Title: Lipidome of IFNAR-deficient mouse bone marrow-derived macrophages across Toll-like receptor and interferon stimuli

Bone marrow-derived macrophages from C57BL/6J mice lacking the type I interferon receptor (IFNAR) were left untreated or stimulated for 48 h with interferon-beta, interferon-gamma, a TLR3 ligand, a TLR4 ligand, or the TLR4 ligand plus interferon-gamma. Without IFNAR the cells cannot respond to interferon-beta or to the type I interferon that TLR3 and TLR4 signalling normally induces, while interferon-gamma signals through its own receptor. Lipids were measured by shotgun lipidomics on a targeted direct-infusion platform.

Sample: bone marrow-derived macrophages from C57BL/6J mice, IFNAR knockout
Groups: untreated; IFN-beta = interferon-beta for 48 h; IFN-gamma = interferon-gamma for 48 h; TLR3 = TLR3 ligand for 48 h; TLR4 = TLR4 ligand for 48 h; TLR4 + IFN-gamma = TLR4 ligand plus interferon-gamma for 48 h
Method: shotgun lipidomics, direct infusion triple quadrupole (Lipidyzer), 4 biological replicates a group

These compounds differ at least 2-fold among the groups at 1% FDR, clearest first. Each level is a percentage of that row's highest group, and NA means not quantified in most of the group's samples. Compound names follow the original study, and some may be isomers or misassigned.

molecule	untreated	IFN-beta	IFN-gamma	TLR3	TLR4	TLR4 + IFN-gamma
TG 16:0_30:0	1	1	5	1	9	100
TG 16:0_32:1	2	1	6	2	10	100
TG 14:0_32:0	1	1	5	2	10	100
TG 18:1_30:0	2	1	8	2	14	100
TG 14:0_34:1	2	1	7	2	13	100
TG 14:0_32:1	<1	<1	4	<1	9	100
TG 16:1_32:1	1	1	5	1	7	100
TG 16:0_34:2	2	2	6	2	9	100
TG 18:1_30:1	1	1	6	2	10	100
TG 14:0_34:2	1	1	7	2	10	100
TG 18:1_32:1	2	2	10	3	14	100
TG 16:1_32:0	2	2	6	2	9	100
TG 16:0_31:0	3	2	11	3	22	100
TG 22:6_32:0	2	2	3	3	2	100
TG 16:0_38:6	2	2	4	3	3	100
TG 22:6_34:1	2	2	4	4	3	100
TG 20:4_34:1	2	3	4	4	3	100
TG 20:4_32:0	2	2	2	2	2	100
TG 16:1_34:1	2	2	8	3	10	100
TG 16:0_32:0	3	3	8	4	13	100
TG 16:0_32:2	1	1	4	1	5	100
TG 22:5_34:1	3	3	6	5	3	100
TG 14:0_36:2	3	2	13	4	19	100
TG 16:0_34:1	3	3	10	4	14	100
TG 16:1_30:0	1	1	4	1	7	100
TG 16:0_36:4	2	2	2	2	2	100
TG 16:0_38:5	3	2	4	4	3	100
TG 22:6_32:1	2	1	4	2	3	100
TG 18:1_32:0	4	4	12	4	16	100
TG 22:5_32:0	3	3	5	5	3	100
TG 16:0_36:3	3	3	6	4	5	100
TG 16:1_34:2	2	2	8	3	9	100
TG 18:1_31:0	4	3	20	5	35	100
TG 15:0_34:1	3	3	14	4	22	100
TG 16:0_36:2	4	4	12	5	15	100
TG 14:0_33:1	3	3	24	4	45	100
TG 18:1_32:2	2	2	9	3	10	100
TG 15:0_32:0	3	3	9	3	16	100
TG 22:6_34:2	2	2	5	3	3	100
TG 18:2_34:1	3	3	9	4	6	100
TG 14:0_34:0	4	3	10	5	19	100
TG 18:2_32:0	2	2	6	3	6	100
TG 18:1_36:4	3	3	6	4	4	100
TG 18:1_34:2	4	4	12	4	14	100
TG 18:1_38:6	3	3	5	5	3	100
TG 18:1_34:1	5	4	15	6	19	100
TG 16:0_40:6	4	4	5	5	4	100
TG 16:0_40:7	3	3	5	4	3	100
TG 16:0_34:3	2	2	5	2	4	100
TG 18:1_31:1	4	3	29	5	41	100
TG 18:1_38:5	4	5	8	6	4	100
CE 20:1	36	35	34	51	4	100
TG 16:0_31:1	3	3	17	3	28	100
TG 14:0_36:1	5	5	16	7	26	100
TG 22:5_32:1	2	2	4	3	3	100
TG 18:0_30:0	5	4	12	6	21	100
TG 17:0_32:1	4	4	15	5	19	100
TG 22:6_34:0	6	7	7	9	4	100
TG 16:1_36:2	4	4	14	5	16	100
TG 16:0_38:4	5	5	7	8	5	100
TG 16:1_33:1	5	4	26	5	27	100
TG 16:1_34:0	6	5	12	6	15	100
TG 18:0_32:1	6	5	14	7	20	100
TG 22:6_36:2	5	5	7	7	4	100
TG 15:0_36:2	5	5	21	6	30	100
TG 20:3_32:0	5	5	8	9	5	100
TG 16:0_33:1	6	6	32	8	46	100
TG 22:6_36:1	8	8	9	12	5	100
CE 14:0	7	6	9	8	4	100
TG 16:0_40:5	7	6	9	11	5	100
TG 16:0_33:0	7	6	20	8	31	100
TG 20:3_34:1	6	7	10	11	5	100
TG 22:4_32:0	5	4	7	7	5	100
TG 22:4_34:1	5	5	8	8	4	100
TG 20:1_32:1	6	5	24	8	34	100
TG 16:1_33:0	6	5	17	6	23	100
TG 16:1_31:0	3	3	11	4	17	100
TG 18:1_36:3	5	6	13	8	8	100
TG 22:5_34:0	10	11	11	16	6	100
TG 18:0_31:0	6	6	18	7	35	100
TG 18:0_34:2	6	6	14	9	15	100
TG 16:0_33:2	5	5	31	7	35	100
TG 20:4_34:0	9	10	9	12	5	100
TG 17:0_32:0	6	5	14	7	18	100
TG 17:0_34:1	7	6	18	8	22	100
TG 14:0_35:1	6	6	38	9	49	100
TG 18:2_36:2	6	6	16	9	10	100
TG 18:2_34:0	6	6	11	8	9	100
TG 18:1_40:7	5	7	9	8	6	100
TG 20:1_30:0	5	5	21	7	34	100
TG 18:1_33:0	9	7	30	11	43	100
TG 20:4_33:1	4	5	8	7	4	100
TG 22:5_36:2	6	7	10	11	5	100
TG 18:1_40:6	7	8	11	11	5	100
TG 18:1_33:1	8	8	41	11	52	100
TG 15:0_34:0	5	5	16	7	27	100
TG 16:0_34:0	9	9	16	10	22	100
TG 16:1_36:3	4	4	8	4	5	100
CE 18:1	26	24	34	34	6	100
TG 16:0_36:1	10	9	19	11	25	100
TG 18:1_38:4	9	11	15	15	7	100
TG 16:1_36:1	8	8	18	9	20	100
TG 18:1_34:3	4	5	10	6	8	100
TG 15:0_36:1	8	8	24	9	38	100
CE 20:3	75	75	40	100	6	61
TG 18:0_38:6	8	7	9	11	6	100
TG 17:0_36:2	7	7	20	9	22	100
TG 18:1_36:2	8	8	24	11	26	100
TG 22:6_33:1	7	7	23	11	10	100
TG 20:2_32:0	7	7	15	11	13	100
Cer 18:1;O2/16:0	10	11	18	12	17	100
TG 16:0_37:0	7	6	13	8	14	100
TG 16:1_35:2	7	8	51	12	39	100
TG 20:2_34:1	9	9	19	13	13	100
TG 18:1_34:0	11	10	22	13	27	100
CE 18:0	32	32	25	40	7	100
TG 16:1_35:1	8	8	28	9	27	100
TG 18:2_34:2	3	4	9	5	6	100
TG 20:4_36:2	7	9	12	10	7	100
TG 16:0_38:3	9	9	14	13	9	100
TG 22:5_36:1	15	16	16	23	8	100
TG 20:1_32:0	11	10	31	13	43	100
TG 18:0_38:5	15	17	17	24	9	100
TG 18:0_32:0	12	11	19	13	27	100
TG 20:2_32:1	5	5	14	6	10	100
TG 16:0_38:2	11	10	28	13	33	100
TG 18:0_34:1	12	12	22	14	27	100
TG 20:1_34:2	9	9	34	13	34	100
TG 14:0_38:2	9	8	30	10	41	100
TG 18:0_36:4	10	11	12	16	8	100
Cer 18:1;O2/24:0	13	14	18	14	14	100
Cer 18:1;O2/22:0	12	14	15	13	14	100
TG 18:1_35:1	11	11	32	15	36	100
TG 18:1_40:5	14	15	18	24	9	100
TG 20:1_34:1	13	12	39	16	47	100
TG 16:0_40:2	12	9	27	16	35	100
TG 16:0_35:1	12	12	43	17	49	100
HexCer with a 22:1 acyl chain	29	31	58	27	100	11
TG 18:0_33:1	13	13	44	17	65	100
TG 18:0_40:6	18	21	19	31	9	100
TG 18:2_36:1	9	9	16	12	11	100
TG 16:0_40:4	12	13	15	21	8	100
Cer 18:1;O2/22:1	11	14	15	13	16	100
TG 18:0_36:3	11	12	15	16	9	100
Cer 18:1;O2/18:0	14	16	12	14	16	100
TG 20:4_36:1	15	17	20	22	9	100
TG 18:1_36:1	14	13	26	17	30	100
TG 17:0_36:1	12	11	24	17	30	100
TG 17:0_30:0	9	8	16	10	21	100
TG 16:1_38:3	9	9	16	13	10	100
TG 16:0_37:2	13	12	44	18	39	100
TG 14:0_36:0	12	10	24	13	35	100
TG 20:3_34:0	21	22	19	29	10	100
TG 16:1_38:2	12	11	34	16	34	100
TG 20:0_32:0	12	10	22	14	31	100
Cer 18:1;O2/20:0	10	13	12	12	13	100
HexCer 18:1;O2/16:0	19	20	59	21	100	14
TG 18:1_35:0	14	12	31	18	40	100
TG 20:0_34:1	14	12	29	17	37	100
PE 16:0/16:1	16	15	56	17	100	77
TG 20:3_36:2	16	17	20	24	9	100
TG 18:0_36:2	15	14	23	19	26	100
TG 16:0_35:0	15	13	30	17	39	100
CE 15:0	13	10	17	15	8	100
HexCer with a 24:1 acyl chain	34	36	63	34	100	14
TG 18:0_33:0	17	15	31	19	49	100
TG 16:0_35:2	17	16	76	23	75	100
TG 18:1_37:0	10	11	21	15	23	100
Cer 18:0;O2/16:0	14	15	22	16	25	100
TG 17:0_34:0	14	14	27	17	33	100
Cer 18:1;O2/26:1	9	10	15	11	13	100
HexCer 18:1;O2/18:0	37	40	49	33	100	14
TG 16:0_36:7	15	15	30	17	39	100
TG 16:0_38:1	17	15	35	21	46	100
Cer 18:1;O2/24:1	18	20	25	19	18	100
TG 18:1_40:4	23	26	27	40	11	100
TG 18:0_34:3	7	7	12	10	8	100
TG 22:4_34:0	14	16	16	27	9	100
CE 17:0	22	19	22	25	11	100
TG 18:1_38:7	12	9	18	12	20	100
CE 22:6	30	28	20	34	11	100
TG 18:1_37:2	15	14	43	20	37	100
TG 18:1_38:3	18	19	27	27	13	100
TG 16:0_37:4	13	13	25	21	11	100
PC 14:0/14:0	21	18	48	17	84	100
TG 22:4_36:2	44	36	25	33	14	100
TG 16:0_39:1	12	12	23	18	28	100
TG 20:3_36:1	32	36	34	48	13	100
TG 18:2_36:0	13	15	17	17	12	100
TG 16:0_40:3	16	15	22	24	14	100
TG 16:0_37:1	18	14	41	22	46	100
TG 14:1_36:1	12	13	19	13	21	100
TG 18:0_38:4	30	33	27	46	13	100
TG 16:0_37:3	15	14	34	22	19	100
Cer 18:0;O2/24:0	16	17	21	19	21	100
TG 20:4_36:0	37	39	29	51	15	100
PE 16:0/18:2	18	18	47	18	69	100
TG 18:0_35:1	19	18	35	23	44	100
CE 16:1	21	16	25	24	13	100
TG 16:0_40:8	11	11	20	14	26	100
CE 16:0	27	23	22	29	13	100
TG 18:1_37:1	17	17	43	24	44	100
TG 16:1_36:0	16	14	22	18	26	100
TG 20:2_36:2	16	17	33	26	17	100
TG 16:1_36:7	11	12	26	16	31	100
TG 16:0_36:0	20	19	31	23	38	100
TG 16:0_40:1	17	16	30	26	39	100
TG 16:0_38:0	18	18	31	25	38	100
PE 18:0/16:1	23	23	61	25	100	83
DG 14:0_16:0	18	19	38	20	100	91
TG 18:1_36:0	22	21	29	26	34	100
TG 20:4_36:4	16	15	19	15	16	100
TG 20:2_34:0	21	20	29	29	19	100
PE 14:0/18:1	20	21	57	20	100	63
TG 18:1_37:4	18	20	38	29	21	100
TG 18:1_38:2	22	22	53	30	54	100
TG 18:0_38:3	40	43	32	55	17	100
TG 20:1_36:3	14	19	32	23	19	100
TG 18:1_37:3	17	18	41	29	17	100
Cer 18:0;O2/22:0	19	19	21	20	30	100
PE 14:0/16:1	19	20	67	18	100	64
PE P-18:1/16:0	94	87	100	83	100	23
TG 20:1_36:2	23	23	59	32	62	100
PE O-16:0/16:1	25	24	57	28	100	62
PE 18:1/16:1	28	26	69	29	100	43
PE P-16:0/16:1	26	24	44	28	100	35
PE P-18:1/20:1	53	52	58	60	100	21
PC 16:0/14:1	18	19	61	19	85	100
HexCer 18:1;O2/20:0	47	48	59	42	100	21
TG 18:1_40:2	23	24	54	38	55	100
TG 20:2_36:1	28	29	37	44	23	100
PE 18:0/14:1	17	18	55	20	100	76
PE P-18:1/16:1	32	31	44	33	100	23
HexCer with a 22:0 acyl chain	44	45	69	41	100	25
TG 18:0_36:1	29	28	31	35	38	100
PE 16:0/18:1	33	31	65	32	100	92
TG 15:0_40:7	26	23	46	29	38	100
DG 14:0_18:1	24	21	46	25	100	65
TG 20:0_36:2	25	24	47	32	49	100
PC 14:0/18:1	31	32	74	31	100	71
PE O-18:0/16:1	29	30	70	31	88	100
PC 18:1/18:2	64	65	100	66	77	29
Cer 18:0;O2/24:1	26	28	31	29	34	100
PC 18:1/18:1	60	60	94	61	100	31
DG 16:0_16:0	29	29	42	33	100	69
TG 18:1_38:0	28	24	45	36	44	100
TG 20:1_34:0	36	30	60	40	78	100
PC 14:0/16:1	35	34	84	32	100	65
PC 18:1/20:3	91	94	89	100	54	30
PE 18:1/18:2	32	31	98	30	100	58
TG 18:0_34:0	33	31	39	36	45	100
PE 18:0/18:2	29	29	61	30	70	100
PC 18:1/16:1	41	41	90	42	100	32
PE P-14:0/18:1	26	25	38	29	100	37
PE P-18:1/22:4	87	89	100	94	95	26
PC 18:1/20:2	94	96	96	100	76	33
PE 18:1/18:1	36	34	81	34	100	43
TG 20:1_36:1	34	34	59	47	68	100
TG 18:1_40:1	26	25	46	44	50	100
PE 16:0/20:4	32	31	67	34	83	100
DG 16:0_16:1	31	33	64	31	100	91
PE P-18:0/16:0	69	65	100	61	79	31
PE P-18:1/18:0	50	49	52	50	100	32
LPE 16:0	30	31	39	29	58	100
PE P-18:1/18:1	41	40	49	43	100	32
PE O-16:0/18:1	39	37	69	38	100	92
PC 18:2/16:1	59	62	100	67	74	32
DG 16:1_18:1	32	30	64	30	100	69
DG 20:0_20:0	42	39	36	43	25	100
PE P-16:1/18:1	33	32	43	36	100	33
PC 16:0/20:4	48	49	42	55	35	100
DG 16:0_18:1	35	32	51	34	100	69
PC 18:0/20:4	87	86	46	100	41	97
PC 18:0/16:1	41	41	63	44	100	97
PE O-18:0/18:2	29	29	52	29	54	100
CE 18:2	42	32	38	45	25	100
LPE 17:0	32	38	35	33	43	100
PC 14:0/20:4	42	41	53	47	33	100
LPC 18:0	71	76	33	61	36	100
PE P-18:1/20:2	79	85	70	86	100	28
PE 18:1/14:1	35	33	57	38	100	61
PE 18:0/16:0	39	37	70	40	100	75
TG 18:0_38:2	34	32	43	45	44	100
FA 20:4	50	56	59	60	100	38
PE P-18:1/22:1	90	94	69	100	88	28
PE 18:1/20:1	47	45	92	51	100	38
PE O-18:0/18:1	42	39	73	42	81	100
HexCer with a 24:0 acyl chain	44	47	79	44	100	41
PC 18:1/20:1	51	53	85	60	100	41
PE 17:0/20:4	38	33	70	43	69	100
DG 18:1_20:3	63	74	100	80	43	29
PE P-18:1/22:2	91	96	72	100	75	25
PE P-16:0/18:1	41	39	52	42	100	48
PC 15:0/18:1	41	40	100	45	86	71
TG 18:2_35:2	40	39	47	44	46	100
PC 17:0/16:1	35	44	76	42	100	84
PE 18:0/18:1	45	43	71	44	90	100
PC 18:0/20:3	86	91	52	100	42	60
PE P-18:1/18:2	39	41	46	40	100	34
PE 16:0/22:4	38	40	72	43	88	100
PE 17:0/18:1	37	43	80	46	91	100
PE P-18:0/22:2	100	92	72	92	56	27
PC 16:0/22:6	36	35	38	39	38	100
DG 16:1_18:0	37	39	53	41	100	94
LPE 18:0	45	48	36	45	48	100
PE 16:0/16:0	43	40	78	52	100	41
PE 15:0/18:1	34	38	90	41	100	71
CE 20:4	51	41	31	53	30	100
PE P-18:0/16:1	43	41	60	41	100	42
PC 14:0/18:2	52	49	97	43	100	97
CE 20:5	70	70	47	76	29	100
PE P-18:1/20:3	84	81	60	100	78	33
PE 18:1/18:3	27	35	91	35	100	72
PE O-16:0/18:0	41	40	70	34	100	75
PE 16:0/20:3	36	35	55	39	80	100
PC 16:0/16:1	48	47	84	44	100	86
PE 18:1/20:4	43	40	100	41	83	44
LPE 18:2	39	42	72	38	73	100
PC 15:0/16:1	37	38	100	43	95	71
PC 16:0/14:0	50	49	80	45	97	100
PE P-16:0/18:0	42	40	52	43	100	47
PE P-16:0/20:1	56	55	63	59	100	41
PE 16:0/20:1	41	40	63	47	100	50
PE O-18:0/16:0	69	62	100	58	72	34
PC 16:0/18:1	47	49	77	49	100	90
PE 18:2/16:1	42	45	94	45	100	48
PE 14:0/20:4	42	37	83	38	100	93
DG 18:1_18:1	44	45	67	41	100	49
PE 18:1/20:2	64	63	100	61	80	38
PE O-16:0/16:0	45	42	75	39	100	44
PE P-16:0/16:0	78	70	66	65	100	42
DG 16:0_22:6	39	39	41	39	39	100
PC 12:0/18:1	48	48	91	45	100	95
PE P-16:0/18:2	43	43	55	43	100	50
PE 18:1/22:4	46	44	100	49	68	41
DG 18:0_18:1	41	44	44	43	100	65
PE P-18:0/18:0	45	46	70	49	100	89
PC 18:0/22:5	84	80	45	85	57	100
DG 16:1_16:1	37	41	77	49	100	94
PE P-18:1/18:3	65	73	59	78	100	31
PE P-18:1/20:4	93	93	93	100	84	41
PC 16:0/12:0	43	39	61	39	86	100
DG 18:1_20:2	70	65	100	67	74	39
PC 18:2/20:4	85	97	77	100	43	80
PE 18:0/18:3	36	43	80	47	84	100
PE 18:0/17:0	37	44	61	46	82	100
PC 18:0/22:6	57	50	40	67	48	100
PE P-18:0/22:1	94	91	73	100	76	42
PE P-18:0/20:1	80	77	77	80	100	47
PE O-16:0/18:2	45	49	72	45	100	79
PC 17:0/18:1	50	51	86	57	100	97
PC 18:0/20:1	49	49	56	56	99	100
DG 18:1_20:1	41	40	59	50	100	41
PE P-18:0/20:2	92	100	83	94	82	47
HexCer with a 26:0 acyl chain	40	43	84	53	100	70
PE P-18:0/22:4	99	99	100	96	64	46
LPC 16:0	70	74	53	52	42	100
LPE 16:1	51	63	90	48	100	90
TG 18:0_36:0	34	37	52	43	49	100
PE 18:0/14:0	43	37	76	45	100	64
HexCer with a 26:1 acyl chain	48	51	83	49	100	52
DG 16:0_18:2	43	45	70	45	71	100
DG 18:1_22:4	45	41	61	44	100	64
PE P-16:0/22:2	94	100	82	95	81	44
DG 18:1_22:6	43	46	39	45	43	100
PE P-16:0/20:2	81	81	78	83	100	47
LPC 16:1	71	82	100	45	63	59
PE 16:0/20:2	50	49	75	50	100	86
PC 18:1/22:4	89	86	71	100	67	40
PC 16:0/20:5	48	48	61	52	56	100
LPE 20:4	52	62	100	63	50	79
PE 18:1/20:3	56	52	100	60	86	47
PC 14:0/20:1	52	49	77	46	100	71
DG 16:0_22:5	44	46	54	55	48	100
CE 18:3	49	35	46	41	38	100
PE O-16:0/22:4	72	75	100	68	50	56
PC 16:0/18:3	46	58	73	53	71	100
PE P-18:1/22:6	82	92	100	83	89	46
PE P-18:2/20:4	92	90	72	100	71	49
DG 18:1_20:4	70	75	100	64	64	45
DG 18:0_22:6	52	57	48	61	66	100
PC 18:1/22:5	89	81	85	100	82	49
PE 18:1/22:6	58	63	100	60	87	47
DG 16:0_20:4	50	50	75	50	66	100
PE O-16:0/22:6	66	67	100	60	46	52

Triacylglycerols dominate the top rows and rise most sharply with combined TLR4 and interferon-gamma stimulation. Interferon-beta and TLR3 stimulation leave them near untreated levels, as expected when type I interferon signalling is missing. Some ether-linked phosphatidylethanolamines, such as PE P-16:0/16:1, peak instead with the TLR4 ligand alone.